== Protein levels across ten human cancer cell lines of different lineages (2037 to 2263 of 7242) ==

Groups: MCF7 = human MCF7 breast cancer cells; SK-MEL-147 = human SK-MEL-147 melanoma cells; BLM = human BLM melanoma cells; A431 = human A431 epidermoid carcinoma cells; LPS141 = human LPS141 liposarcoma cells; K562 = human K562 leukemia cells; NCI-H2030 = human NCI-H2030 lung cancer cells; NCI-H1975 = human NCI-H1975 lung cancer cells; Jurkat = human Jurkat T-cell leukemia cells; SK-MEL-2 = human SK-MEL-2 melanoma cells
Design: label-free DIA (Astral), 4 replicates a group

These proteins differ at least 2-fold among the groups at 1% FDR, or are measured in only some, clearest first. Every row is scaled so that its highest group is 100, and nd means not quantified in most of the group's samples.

gene_name	accession	description	MCF7	SK-MEL-147	BLM	A431	LPS141	K562	NCI-H2030	NCI-H1975	Jurkat	SK-MEL-2
PRPS1	P60891	Ribose-phosphate pyrophosphokinase 1	18	37	45	34	39	44	43	100	45	31
SH3BP5L	Q7L8J4	SH3 domain-binding protein 5-like	16	100	32	18	23	24	20	41	19	19
SCRN1	Q12765	Secernin-1	76	52	100	65	83	nd	55	62	28	40
ERCC2	P18074	General transcription and DNA repair factor IIH helicase subunit XPD	29	47	100	38	54	47	39	26	48	31
ZCCHC3	Q9NUD5	Zinc finger CCHC domain-containing protein 3	21	74	35	47	77	100	26	32	57	44
FKBP7	Q9Y680	Peptidyl-prolyl cis-trans isomerase FKBP7	nd	23	18	nd	54	15	49	17	29	100
ILVBL	A1L0T0	2-hydroxyacyl-CoA lyase 2	73	50	46	58	65	25	82	86	52	100
LENG1	Q96BZ8	Leukocyte receptor cluster member 1	59	88	67	25	100	35	55	63	84	51
RP2	O75695	Protein XRP2	36	59	44	73	51	24	34	100	72	46
PIP4P1	Q86T03	Type 1 phosphatidylinositol 4,5-bisphosphate 4-phosphatase	100	42	18	23	43	21	48	34	41	41
TTLL12	Q14166	Tubulin--tyrosine ligase-like protein 12	30	37	43	100	30	59	61	48	69	33
SLC43A3	Q8NBI5	Equilibrative nucleobase transporter 1	nd	100	46	31	32	92	nd	17	36	33
FAM83G	A6ND36	Protein FAM83G	85	67	87	59	56	15	33	100	nd	nd
KLC4	Q9NSK0	Kinesin light chain 4	74	32	27	100	55	50	42	56	58	40
ARL1	P40616	ADP-ribosylation factor-like protein 1	100	53	70	61	69	18	48	45	51	73
FKBP1A	P62942	Peptidyl-prolyl cis-trans isomerase FKBP1A	36	100	54	62	40	44	32	64	61	96
YIF1B	Q5BJH7	Protein YIF1B	20	38	100	15	53	35	25	24	66	84
TCP11L1	Q9NUJ3	T-complex protein 11-like protein 1	25	58	100	16	55	19	29	93	62	39
ZPR1	O75312	Zinc finger protein ZPR1	43	59	100	42	38	83	49	78	95	50
HARS2	P49590	Histidine--tRNA ligase, mitochondrial	83	81	42	33	31	24	48	42	45	100
NCAPD3	P42695	Condensin-2 complex subunit D3	27	81	100	60	66	59	69	80	93	71
OSBPL2	Q9H1P3	Oxysterol-binding protein-related protein 2	100	39	56	42	30	30	66	36	22	33
PHC3	Q8NDX5	Polyhomeotic-like protein 3	100	47	50	48	35	15	36	35	44	46
ATXN7L3B	Q96GX2	Ataxin-7-like protein 3B	100	43	33	22	23	23	35	15	16	27
SCARB1	Q8WTV0	Scavenger receptor class B member 1	53	27	41	56	11	17	16	47	nd	100
SCLY	Q96I15	Selenocysteine lyase	31	43	25	24	39	45	52	40	100	48
DHRS13	Q6UX07	Dehydrogenase/reductase SDR family member 13	100	28	25	36	21	67	21	23	46	43
MAGEA2/MAGEA6	P43356	Melanoma-associated antigen 2	nd	100	61	nd	nd	8	nd	nd	nd	39
MYBBP1A	Q9BQG0	Myb-binding protein 1A	37	45	70	43	41	40	77	100	64	50
CIP2A	Q8TCG1	Protein CIP2A	29	59	84	100	73	35	41	78	48	44
PLEKHG4	Q58EX7	Puratrophin-1	nd	67	18	nd	22	28	100	51	73	79
TMEM65	Q6PI78	Transmembrane protein 65	65	30	30	29	100	12	26	29	30	50
SMARCD2	Q92925	SWI/SNF-related matrix-associated actin-dependent regulator of chromatin subfamily D member 2	91	29	48	71	53	100	51	47	86	56
CD99	P14209	CD99 antigen	26	24	100	28	30	24	nd	16	65	43
KIF14	Q15058	Kinesin-like protein KIF14	25	58	45	66	55	100	40	53	55	36
EEIG2	Q5T8I3	EEIG family member 2	86	12	12	nd	28	62	39	nd	15	100
SLC2A14/SLC2A3	Q8TDB8	Solute carrier family 2, facilitated glucose transporter member 14	nd	11	nd	nd	100	79	75	14	6	40
MYADM	Q96S97	Myeloid-associated differentiation marker	22	20	25	nd	64	72	70	100	16	8
AGTRAP	Q6RW13	Type-1 angiotensin II receptor-associated protein	45	15	64	100	47	61	86	27	27	80
ATP6AP2	O75787	Renin receptor	100	47	31	57	37	24	28	32	39	69
LRRC8E	Q6NSJ5	Volume-regulated anion channel subunit LRRC8E	49	54	29	100	67	19	29	69	14	nd
HSPA13	P48723	Heat shock 70 kDa protein 13	29	59	62	35	100	31	90	40	50	60
H1-4	P10412	Histone H1.4	31	34	24	23	54	15	100	20	25	21
HPRT1	P00492	Hypoxanthine-guanine phosphoribosyltransferase	42	20	32	50	31	33	50	100	41	48
HDHD5	Q9BXW7	Haloacid dehalogenase-like hydrolase domain-containing 5	69	56	45	89	36	42	100	34	95	32
PNMA1	Q8ND90	Paraneoplastic antigen Ma1	100	14	28	20	19	12	71	72	nd	nd
DCP1A	Q9NPI6	mRNA-decapping enzyme 1A	30	75	39	47	83	58	99	57	100	48
OXSR1	O95747	Serine/threonine-protein kinase OSR1	52	96	79	32	58	55	32	94	100	81
SAMSN1	Q9NSI8	SAM domain-containing protein SAMSN-1	nd	nd	nd	nd	nd	100	nd	nd	5	nd
PSMD2	Q13200	26S proteasome non-ATPase regulatory subunit 2	36	72	64	100	64	49	56	54	46	37
USP5	P45974	Ubiquitin carboxyl-terminal hydrolase 5	81	49	56	57	93	43	100	44	33	55
SRR	Q9GZT4	Serine racemase	100	nd	25	14	56	27	47	66	36	nd
GSTCD	Q8NEC7	Glutathione S-transferase C-terminal domain-containing protein	63	59	68	74	100	92	17	67	77	79
TATDN1	Q6P1N9	Deoxyribonuclease TATDN1	99	66	100	53	62	55	47	41	32	41
TRIM2	Q9C040	Tripartite motif-containing protein 2	nd	14	nd	nd	10	nd	35	8	nd	100
SDF4	Q9BRK5	45 kDa calcium-binding protein	49	7	100	90	73	44	47	25	8	22
H3-4/H3-3A/H3C1/…	Q16695	Histone H3.1t	30	55	19	49	21	100	22	24	43	19
RHOF	Q9HBH0	Rho-related GTP-binding protein RhoF	28	nd	nd	13	nd	nd	100	10	32	10
SYNE3	Q6ZMZ3	Nesprin-3	nd	43	72	nd	100	32	nd	nd	65	20
GSTT1	P30711	Glutathione S-transferase theta-1	44	12	nd	nd	12	11	100	nd	nd	nd
MAPK3	P27361	Mitogen-activated protein kinase 3	100	32	21	51	37	41	40	31	43	34
DEGS1	O15121	Sphingolipid delta(4)-desaturase DES1	15	63	79	59	60	41	89	100	18	76
UFC1	Q9Y3C8	Ubiquitin-fold modifier-conjugating enzyme 1	24	35	25	33	100	49	79	65	47	27
ARID4A	P29374	AT-rich interactive domain-containing protein 4A	100	29	32	20	26	36	61	34	48	49
MAGED1	Q9Y5V3	Melanoma-associated antigen D1	72	23	21	27	23	13	46	100	81	18
NCAPG	Q9BPX3	Condensin complex subunit 3	32	60	100	54	59	38	62	52	62	58
YAP1	P46937	Transcriptional coactivator YAP1	31	56	95	43	57	nd	64	100	nd	23
AKAP13	Q12802	A-kinase anchor protein 13	52	44	39	43	100	nd	80	43	26	31
RAP2C	Q9Y3L5	Ras-related protein Rap-2c	100	14	24	31	33	44	47	61	19	25
PARP16	Q8N5Y8	Protein mono-ADP-ribosyltransferase PARP16	65	37	13	37	32	37	30	19	100	32
NT5C3A	Q9H0P0	Cytosolic 5'-nucleotidase 3A	77	28	60	100	44	86	44	60	37	78
AGPAT3	Q9NRZ7	1-acyl-sn-glycerol-3-phosphate acyltransferase gamma	100	53	41	63	39	61	37	29	14	61
BCL7A	Q4VC05	B-cell CLL/lymphoma 7 protein family member A	33	28	26	17	41	31	nd	9	100	23
TPD52L1	Q16890	Tumor protein D53	100	nd	nd	20	nd	21	10	18	nd	12
BOLA1	Q9Y3E2	BolA-like protein 1	100	25	23	27	nd	nd	49	42	64	20
SMARCAD1	Q9H4L7	SWI/SNF-related matrix-associated actin-dependent regulator of chromatin subfamily A containing DEAD/H box 1	25	71	92	23	87	62	55	41	100	71
COL1A1	P02452	Collagen alpha-1(I) chain	nd	nd	nd	nd	100	nd	nd	4	nd	nd
NT5C3B	Q969T7	7-methylguanosine phosphate-specific 5'-nucleotidase	50	28	45	89	36	82	95	59	100	42
HADH	Q16836	Hydroxyacyl-coenzyme A dehydrogenase, mitochondrial	66	34	52	40	51	83	32	54	100	60
SLC44A1	Q8WWI5	Choline transporter-like protein 1	60	51	33	57	38	nd	21	43	19	100
ZFAND5	O76080	AN1-type zinc finger protein 5	20	92	39	68	41	16	69	100	32	78
MVK	Q03426	Mevalonate kinase	100	65	60	69	34	29	29	35	29	40
PITPNM1	O00562	Membrane-associated phosphatidylinositol transfer protein 1	17	33	16	14	14	15	67	100	13	10
RMDN1	Q96DB5	Regulator of microtubule dynamics protein 1	100	33	33	43	48	33	40	29	25	53
CCDC6	Q16204	Coiled-coil domain-containing protein 6	86	60	100	54	36	41	53	63	33	39
CARMIL1	Q5VZK9	F-actin-uncapping protein LRRC16A	72	26	23	50	39	nd	100	89	nd	59
BANF1	O75531	Barrier-to-autointegration factor	100	90	58	51	69	51	58	69	33	25
MEX3D	Q86XN8	RNA-binding protein MEX3D	51	100	24	26	39	27	16	94	32	27
RAB13	P51153	Ras-related protein Rab-13	44	100	71	62	37	25	72	49	nd	47
NDUFAF4	Q9P032	NADH dehydrogenase [ubiquinone] 1 alpha subcomplex assembly factor 4	26	35	55	41	68	100	68	56	80	77
MICAL3	Q7RTP6	[F-actin]-monooxygenase MICAL3	28	77	72	60	56	33	75	100	29	100
REEP3	Q6NUK4	Receptor expression-enhancing protein 3	76	43	100	73	41	23	31	51	12	35
C6orf47	O95873	Uncharacterized protein C6orf47	100	38	25	21	24	46	54	55	18	33
CEPT1	Q9Y6K0	Choline/ethanolaminephosphotransferase 1	51	18	35	100	71	46	13	28	55	60
R3HDM1	Q15032	R3H domain-containing protein 1	55	54	55	63	32	44	45	89	100	19
CIAPIN1	Q6FI81	Anamorsin	30	72	56	49	44	53	100	68	61	56
TGFB1I1	O43294	Transforming growth factor beta-1-induced transcript 1 protein	nd	67	53	15	100	nd	nd	28	nd	nd
SYPL1	Q16563	Synaptophysin-like protein 1	100	33	43	48	34	16	41	50	42	58
ZMYM3	Q14202	Zinc finger MYM-type protein 3	50	39	28	32	27	38	100	59	28	42
JPT1	Q9UK76	Jupiter microtubule associated homolog 1	96	73	83	100	50	57	76	60	69	28
ARFGAP3	Q9NP61	ADP-ribosylation factor GTPase-activating protein 3	38	33	46	98	100	49	81	100	84	30
ZYX	Q15942	Zyxin	28	55	50	33	40	40	80	100	11	33
SASS6	Q6UVJ0	Spindle assembly abnormal protein 6 homolog	20	32	51	100	41	67	31	20	42	64
WBP2	Q969T9	WW domain-binding protein 2	100	43	29	86	94	54	23	51	85	77
LMNB2	Q03252	Lamin-B2	38	81	55	66	100	42	62	92	53	48
PDS5B	Q9NTI5	Sister chromatid cohesion protein PDS5 homolog B	100	78	61	57	62	47	46	36	89	34
KLC3	Q6P597	Kinesin light chain 3	36	16	23	100	20	21	24	26	nd	7
MAP4	P27816	Microtubule-associated protein 4	33	63	100	33	62	55	61	94	25	44
RABL6	Q3YEC7	Rab-like protein 6	100	38	41	27	33	67	29	52	41	29
ETFDH	Q16134	Electron transfer flavoprotein-ubiquinone oxidoreductase, mitochondrial	77	25	49	29	54	100	40	88	85	56
CAPN7	Q9Y6W3	Calpain-7	56	54	55	25	73	86	44	100	47	53
ERCC6	Q03468	DNA excision repair protein ERCC-6	27	33	60	30	21	24	27	100	16	28
CCDC9	Q9Y3X0	Coiled-coil domain-containing protein 9	47	52	57	31	53	100	62	43	47	29
EEF1AKMT2	Q5JPI9	EEF1A lysine methyltransferase 2	35	64	69	92	53	73	100	49	78	20
IL18	Q14116	Interleukin-18	nd	nd	nd	51	4	7	100	34	nd	14
ADAM17	P78536	Disintegrin and metalloproteinase domain-containing protein 17	74	64	52	86	75	37	100	59	26	88
LNPEP	Q9UIQ6	Leucyl-cystinyl aminopeptidase	69	34	46	66	49	31	100	66	63	78
MIDEAS	Q6PJG2	Mitotic deacetylase-associated SANT domain protein	94	71	61	85	42	33	100	89	46	42
FAM98C	Q17RN3	Protein FAM98C	80	24	26	12	28	27	43	48	100	15
COQ9	O75208	Ubiquinone biosynthesis protein COQ9, mitochondrial	44	38	39	52	27	62	100	45	32	54
NTHL1	P78549	Endonuclease III-like protein 1	72	55	34	38	31	43	100	41	97	27
PFKP	Q01813	ATP-dependent 6-phosphofructokinase, platelet type	59	65	57	27	62	22	100	39	47	33
NPEPPS	P55786	Puromycin-sensitive aminopeptidase	100	30	44	99	46	46	59	57	30	54
ATIC	P31939	Bifunctional purine biosynthesis protein ATIC	100	73	63	40	43	77	71	32	73	80
MDN1	Q9NU22	Midasin	34	45	49	44	50	74	56	44	100	65
CPSF2	Q9P2I0	Cleavage and polyadenylation specificity factor subunit 2	41	56	55	52	43	50	100	31	56	64
FAHD1	Q6P587	Oxaloacetate tautomerase FAHD1, mitochondrial	100	50	65	32	35	20	60	41	26	53
LPCAT4	Q643R3	Lysophospholipid acyltransferase LPCAT4	34	59	19	58	44	20	100	43	35	34
PHKG2	P15735	Phosphorylase b kinase gamma catalytic chain, liver/testis isoform	100	75	52	94	46	69	60	85	83	27
SPRY4	Q9C004	Protein sprouty homolog 4	nd	11	16	11	89	35	51	6	nd	100
GPRC5A	Q8NFJ5	Retinoic acid-induced protein 3	50	19	47	45	14	nd	100	32	nd	15
SEPTIN8	Q92599	Septin-8	100	37	47	97	49	73	51	29	25	46
FAF1	Q9UNN5	FAS-associated factor 1	33	54	51	49	50	100	40	37	56	40
SEC24C	P53992	Protein transport protein Sec24C	89	59	100	66	55	88	68	85	30	78
AGAP2	Q99490	Arf-GAP with GTPase, ANK repeat and PH domain-containing protein 2	nd	14	nd	25	100	nd	nd	nd	49	nd
LYPLA2	O95372	Acyl-protein thioesterase 2	57	57	48	77	46	70	68	26	36	100
CBX5	P45973	Chromobox protein homolog 5	100	40	43	38	56	65	65	53	63	32
TMPO	P42166	Lamina-associated polypeptide 2, isoform alpha	70	49	100	75	92	86	60	38	87	86
GULP1	Q9UBP9	PTB domain-containing engulfment adapter protein 1	12	81	74	nd	48	41	100	27	nd	82
LCP2	Q13094	Lymphocyte cytosolic protein 2	nd	nd	nd	nd	nd	33	nd	nd	100	10
KIDINS220	Q9ULH0	Kinase D-interacting substrate of 220 kDa	27	20	25	42	51	100	38	44	32	37
ARHGAP15	Q53QZ3	Rho GTPase-activating protein 15	nd	nd	nd	nd	nd	5	nd	nd	100	nd
PHF6	Q8IWS0	PHD finger protein 6	30	42	53	89	97	100	33	93	96	90
LRSAM1	Q6UWE0	E3 ubiquitin-protein ligase LRSAM1	100	49	28	30	30	58	72	55	69	58
TSPAN4	O14817	Tetraspanin-4	nd	28	100	25	14	nd	26	21	nd	56
DNAJC1	Q96KC8	DnaJ homolog subfamily C member 1	100	48	30	36	56	51	34	26	24	46
DLGAP4	Q9Y2H0	Disks large-associated protein 4	80	90	74	56	46	24	44	100	28	59
PPIH	O43447	Peptidyl-prolyl cis-trans isomerase H	39	58	61	45	48	100	24	29	59	59
GLTP	Q9NZD2	Glycolipid transfer protein	100	54	49	57	60	nd	24	45	38	33
GPATCH11	Q8N954	G patch domain-containing protein 11	18	100	52	22	55	49	40	36	30	50
ATP6V1C1	P21283	V-type proton ATPase subunit C 1	63	41	62	68	64	36	49	33	47	100
CDC6	Q99741	Cell division control protein 6 homolog	15	42	47	65	42	35	100	35	30	97
FHL1	Q13642	Four and a half LIM domains protein 1	74	nd	26	25	100	nd	99	46	33	nd
DCAF5	Q96JK2	DDB1- and CUL4-associated factor 5	67	14	16	100	26	10	41	46	48	nd
ABCC5	O15440	ATP-binding cassette sub-family C member 5	100	15	25	30	34	17	12	21	14	32
GRHPR	Q9UBQ7	Glyoxylate reductase/hydroxypyruvate reductase	76	36	87	66	41	100	65	67	35	93
TPRN	Q4KMQ1	Taperin	100	17	36	8	22	16	31	39	nd	29
MGME1	Q9BQP7	Mitochondrial genome maintenance exonuclease 1	92	75	53	57	43	100	28	50	44	76
MACF1	Q9UPN3	Microtubule-actin cross-linking factor 1, isoforms 1/2/3/4/5	86	53	100	38	89	55	78	52	57	40
MAFF	Q9ULX9	Transcription factor MafF	nd	51	49	26	76	11	35	8	nd	100
MESD	Q14696	LRP chaperone MESD	100	31	53	65	98	54	62	43	62	79
DCBLD2	Q96PD2	Discoidin, CUB and LCCL domain-containing protein 2	nd	100	29	17	22	nd	13	54	nd	26
RIOK2	Q9BVS4	Serine/threonine-protein kinase RIO2	28	56	100	49	66	77	39	50	52	75
RNASEH2A	O75792	Ribonuclease H2 subunit A	24	32	25	20	25	32	20	20	100	26
CUX1	P39880	Homeobox protein cut-like 1	100	30	38	53	57	51	45	49	35	51
ACSS1	Q9NUB1	Acetyl-coenzyme A synthetase 2-like, mitochondrial	nd	28	7	nd	25	nd	nd	18	100	37
CKAP2	Q8WWK9	Cytoskeleton-associated protein 2	41	76	100	32	69	84	71	41	79	47
TIMM50	Q3ZCQ8	Mitochondrial import inner membrane translocase subunit TIM50	57	25	72	50	61	100	62	30	62	99
DERA	Q9Y315	Deoxyribose-phosphate aldolase	59	68	75	84	74	23	100	72	35	98
PAPSS1	O43252	Bifunctional 3'-phosphoadenosine 5'-phosphosulfate synthase 1	96	68	41	42	70	45	36	45	96	100
NEMF	O60524	Ribosome quality control complex subunit NEMF	58	44	55	33	41	44	100	48	25	39
ZFAND6	Q6FIF0	AN1-type zinc finger protein 6	36	45	40	100	55	24	49	43	39	49
COL6A2	P12110	Collagen alpha-2(VI) chain	nd	nd	20	nd	100	nd	6	nd	nd	nd
NOSIP	Q9Y314	Nitric oxide synthase-interacting protein	33	75	75	100	72	52	56	35	53	68
POGK	Q9P215	Pogo transposable element with KRAB domain	28	30	48	24	100	19	33	26	43	28
ZNF318	Q5VUA4	Zinc finger protein 318	62	28	31	100	49	70	70	77	45	49
RPS4Y1	P22090	Small ribosomal subunit protein eS4, Y isoform 1	nd	nd	100	nd	43	nd	92	nd	10	53
ETV6	P41212	Transcription factor ETV6	15	24	18	59	100	22	25	26	26	35
AGPAT5	Q9NUQ2	1-acyl-sn-glycerol-3-phosphate acyltransferase epsilon	27	69	54	61	47	100	34	38	51	94
IPO9	Q96P70	Importin-9	30	100	38	41	39	34	43	35	29	41
LENG9	Q96B70	Leukocyte receptor cluster member 9	100	96	75	58	82	nd	79	82	35	13
TNKS	O95271	Poly [ADP-ribose] polymerase tankyrase-1	13	100	21	14	19	27	25	18	26	31
SHC1	P29353	SHC-transforming protein 1	27	55	100	28	30	50	64	45	20	24
TYSND1	Q2T9J0	Peroxisomal leader peptide-processing protease	56	26	89	100	19	nd	69	36	49	22
DNAJC11	Q9NVH1	DnaJ homolog subfamily C member 11	37	31	62	42	46	100	48	49	57	47
GTPBP1	O00178	GTP-binding protein 1	29	60	44	55	71	92	47	57	83	100
EPDR1	Q9UM22	Mammalian ependymin-related protein 1	nd	21	nd	nd	57	nd	92	100	42	nd
ARHGAP35	Q9NRY4	Rho GTPase-activating protein 35	100	61	97	59	58	45	75	58	32	46
PJA2	O43164	E3 ubiquitin-protein ligase Praja-2	17	79	41	60	73	74	95	100	60	67
ERLIN2	O94905	Erlin-2	77	58	60	89	100	95	37	95	35	72
IQGAP1	P46940	Ras GTPase-activating-like protein IQGAP1	83	62	63	77	100	43	89	68	38	56
MTFR1	Q15390	Mitochondrial fission regulator 1	100	65	39	52	71	34	37	57	27	41
HDLBP	Q00341	Vigilin	86	69	93	62	87	37	67	100	33	56
PPIP5K2	O43314	Inositol hexakisphosphate and diphosphoinositol-pentakisphosphate kinase 2	23	34	29	25	43	100	36	40	45	66
ARMC10	Q8N2F6	Armadillo repeat-containing protein 10	100	33	42	55	18	67	32	44	40	85
ZFC3H1	O60293	Zinc finger C3H1 domain-containing protein	27	52	39	68	47	100	31	31	64	94
SERPINB7	O75635	Serpin B7	nd	100	56	nd	nd	nd	nd	5	nd	nd
WDFY1	Q8IWB7	WD repeat and FYVE domain-containing protein 1	47	85	64	33	93	27	22	52	22	100
DLG3	Q92796	Disks large homolog 3	100	6	nd	nd	45	25	nd	27	nd	9
PKLR	P30613	Pyruvate kinase PKLR	12	10	12	13	16	100	10	13	12	10
NCOR2	Q9Y618	Nuclear receptor corepressor 2	87	100	97	34	84	41	33	43	43	67
TFRC	P02786	Transferrin receptor protein 1	36	46	82	100	38	75	74	49	93	71
ECPAS	Q5VYK3	Proteasome adapter and scaffold protein ECM29	73	72	80	66	59	100	75	87	33	77
ZMYM2	Q9UBW7	Zinc finger MYM-type protein 2	100	37	32	31	35	27	49	30	71	nd
DHODH	Q02127	Dihydroorotate dehydrogenase (quinone), mitochondrial	52	89	71	51	32	70	100	63	54	63
PDCD4	Q53EL6	Programmed cell death protein 4	66	54	34	31	33	100	34	70	41	79
DNAJC2	Q99543	DnaJ homolog subfamily C member 2	56	33	46	64	27	100	55	54	51	41
ASRGL1	Q7L266	Isoaspartyl peptidase/L-asparaginase	45	nd	nd	4	31	23	48	19	100	90
GUK1	Q16774	Guanylate kinase	75	42	24	45	37	65	42	64	100	50
SFXN1	Q9H9B4	Sideroflexin-1	100	50	89	26	79	87	59	33	80	39
RBM38/RBM24	Q9H0Z9	RNA-binding protein 38	100	72	53	28	91	62	78	47	81	16
LYSMD2	Q8IV50	LysM and putative peptidoglycan-binding domain-containing protein 2	63	66	83	71	74	25	81	22	100	77
DNM2	P50570	Dynamin-2	56	29	31	34	48	49	42	100	34	38
LIG3	P49916	DNA ligase 3	37	37	32	42	41	100	52	40	86	40
RBM26	Q5T8P6	RNA-binding protein 26	34	80	42	67	74	61	53	55	100	40
HM13	Q8TCT9	Signal peptide peptidase	94	84	70	72	46	31	95	55	33	100
SIVA1	O15304	Apoptosis regulatory protein Siva	31	15	14	23	23	nd	20	13	100	14
PGM2	Q96G03	Phosphopentomutase	72	75	36	64	42	81	61	73	100	86
SLC25A5	P05141	ADP/ATP translocase 2	67	25	32	51	55	40	68	100	40	89
TXNDC9	O14530	Thioredoxin domain-containing protein 9	28	100	95	73	83	53	94	46	33	60
TRIM44	Q96DX7	Tripartite motif-containing protein 44	12	41	100	41	43	20	15	39	nd	28
FXYD3	Q14802	FXYD domain-containing ion transport regulator 3	100	nd	nd	23	nd	nd	nd	nd	nd	2
WRN	Q14191	Bifunctional 3'-5' exonuclease/ATP-dependent helicase WRN	18	59	40	54	36	90	51	37	100	37
D2HGDH	Q8N465	D-2-hydroxyglutarate dehydrogenase, mitochondrial	100	18	19	12	nd	22	nd	12	24	36
ITGA1	P56199	Integrin alpha-1	nd	14	14	21	100	nd	28	nd	nd	33
TIMM29	Q9BSF4	Mitochondrial import inner membrane translocase subunit Tim29	88	53	68	28	51	65	80	100	61	62
CHML	P26374	Rab proteins geranylgeranyltransferase component A 2	41	49	32	19	37	73	34	35	59	100